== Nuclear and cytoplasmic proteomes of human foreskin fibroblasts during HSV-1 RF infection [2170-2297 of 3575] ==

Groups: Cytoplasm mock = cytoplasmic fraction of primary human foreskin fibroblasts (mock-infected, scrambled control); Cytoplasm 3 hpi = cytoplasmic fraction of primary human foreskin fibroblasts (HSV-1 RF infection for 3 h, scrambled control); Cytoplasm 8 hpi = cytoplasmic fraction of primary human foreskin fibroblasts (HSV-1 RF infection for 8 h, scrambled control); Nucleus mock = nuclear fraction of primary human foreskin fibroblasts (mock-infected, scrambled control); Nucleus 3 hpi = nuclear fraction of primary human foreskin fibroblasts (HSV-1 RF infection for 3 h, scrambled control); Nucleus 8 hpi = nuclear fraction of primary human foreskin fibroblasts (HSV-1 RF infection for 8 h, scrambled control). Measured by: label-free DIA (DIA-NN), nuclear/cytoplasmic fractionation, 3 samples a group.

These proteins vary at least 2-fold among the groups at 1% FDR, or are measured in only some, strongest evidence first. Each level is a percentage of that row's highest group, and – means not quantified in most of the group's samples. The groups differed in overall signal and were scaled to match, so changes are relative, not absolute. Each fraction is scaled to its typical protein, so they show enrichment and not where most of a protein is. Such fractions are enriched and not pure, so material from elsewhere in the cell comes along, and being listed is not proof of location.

Gene	Cytoplasm mock	Cytoplasm 3 hpi	Cytoplasm 8 hpi	Nucleus mock	Nucleus 3 hpi	Nucleus 8 hpi
GSPT1/GSPT2	100	96	93	25	43	27
GLIPR2	41	37	36	70	99	100
LRRFIP1	71	100	68	21	–	21
RCN2	71	100	65	28	13	30
KIF23	26	–	–	96	100	99
EIF2S2	82	100	76	47	22	54
MAGED2	100	88	75	76	84	35
MIOS	36	38	40	100	95	84
FNDC3B	100	88	75	34	31	24
LANCL2	94	82	100	28	31	25
AUP1	39	41	43	68	56	100
PSMA1	61	60	68	98	100	37
ZNF521	–	–	–	92	100	16
SCAF11	18	17	–	100	63	–
TSPAN3	100	89	87	32	–	32
DPP4	46	42	48	97	100	92
SETDB1	–	16	13	100	97	51
EIF3B	91	92	100	54	36	71
CUX1	37	43	39	100	100	69
TFAP2A	–	–	–	25	41	100
EIF5B	85	100	82	44	19	42
EFL1	99	91	100	–	17	–
RAB3B	79	100	79	31	33	27
SLC16A2	34	39	26	100	79	65
PBXIP1	87	100	83	54	31	50
TGFB1	100	91	71	–	–	24
PXMP2	27	28	38	93	78	100
SDE2	31	24	33	100	99	26
PRRC1	99	95	100	21	20	8
NFRKB	38	47	37	91	100	71
GLT8D2	15	–	–	100	84	78
SRP54	99	100	97	51	21	36
ANKRD13A	100	91	89	52	40	34
TWF2	100	100	99	39	55	76
OGFR	100	80	87	19	–	–
SLC17A5	97	100	91	45	32	29
SIGMAR1	81	77	100	25	–	–
ATP2B4	99	98	100	51	37	40
CACTIN	19	67	38	100	83	47
TMEM35A	42	42	31	98	91	100
CCDC124	95	100	99	33	29	46
SYS1	27	27	35	100	63	92
ATP2B1	85	100	77	44	39	34
HMGN1	10	39	7	63	35	100
GSK3A	83	95	100	–	14	–
HDLBP	89	97	79	100	37	58
RAB5C	89	91	100	29	33	32
PHF23	47	33	35	97	100	30
FEN1	89	100	97	23	–	30
DCTN4	99	100	95	35	39	40
UBQLN4	82	85	100	43	50	20
TOM1	96	100	86	42	37	81
YEATS2	–	–	–	94	100	38
ELOC	100	84	85	28	32	35
HMGA1	75	100	65	25	15	47
PSME3	96	100	100	67	48	36
MARVELD1	33	27	28	90	100	96
MFGE8	52	40	35	100	75	34
MAEA	22	16	19	100	89	21
CPT2	31	33	33	–	79	100
MICAL2	100	89	95	13	–	21
PLXNB2	96	100	97	47	40	28
CBX4	28	38	42	60	58	100
STEAP3	29	33	–	100	82	70
PPP4C	93	100	79	58	36	–
KDSR	100	84	98	17	–	–
DIP2C	35	25	25	92	100	94
MIB1	41	36	51	100	98	23
DRAP1	87	100	94	36	35	27
EIF3F	95	100	92	62	35	74
SLU7	9	–	15	100	86	47
WDR70	45	41	51	93	100	–
MRPL44	100	97	100	25	–	48
GBF1	97	94	100	49	48	35
PARD3B	36	35	32	83	82	100
DUT	34	28	29	–	100	–
RABGAP1	91	91	100	28	47	30
LUC7L3	100	75	96	35	33	21
PTPN11	100	88	88	19	33	30
CLCN6	26	23	41	75	75	100
CRKL	95	100	89	27	–	–
NPTN	90	100	81	43	29	57
COMMD3	92	91	100	17	–	–
VAMP3	98	100	99	44	39	54
UFD1	100	91	98	26	31	39
NFYB	30	28	26	68	63	100
NMT1	96	92	100	19	–	26
CRTAP	98	100	92	48	35	46
DYNLL2	22	38	32	71	100	38
CSDE1	95	100	83	64	40	44
PI4K2A	97	100	94	30	26	28
CTNNAL1	25	32	–	100	90	66
MYO1C	44	42	46	96	92	100
LENG1	24	19	–	100	87	–
CCNYL1	40	33	29	62	69	100
ELOA	40	22	45	81	100	79
CEMIP	57	30	21	100	49	43
PNMA3	25	28	17	–	67	100
PIP5K1C	49	41	36	81	100	79
AKR1E2	68	83	100	39	39	28
PSMD13	41	41	49	92	100	43
NPLOC4	97	100	95	36	45	46
SLC16A3	43	38	45	77	89	100
NECAP1	88	100	93	–	27	–
PHC2	31	–	–	100	80	31
PSMB8	68	75	79	93	100	38
FAM98A	97	100	94	42	40	58
MLLT1	31	28	–	73	100	58
ASCC3	100	97	98	46	34	46
SAP130	–	–	–	97	100	42
ACP1	90	100	94	–	–	26
MRPL37	93	100	98	33	–	–
PYCR3	81	94	100	31	39	24
NFYA	29	27	–	68	65	100
OCIAD1	44	46	39	81	74	100
FADS2	100	77	53	36	36	25
HMOX1	100	97	90	54	40	52
TRAPPC1	100	89	90	–	–	26
GALNT7	31	31	46	100	88	88
SERINC1	48	41	32	100	92	82
RPL29	91	68	100	53	29	25
PRMT5	95	98	100	37	36	38
PTPRG	29	26	27	100	94	69
SERPINE2	100	82	50	54	44	37
POLR2D	18	–	–	100	47	71
S1PR2	30	36	35	89	93	100
COL3A1	100	85	27	63	39	38
DHX16	40	39	43	100	99	–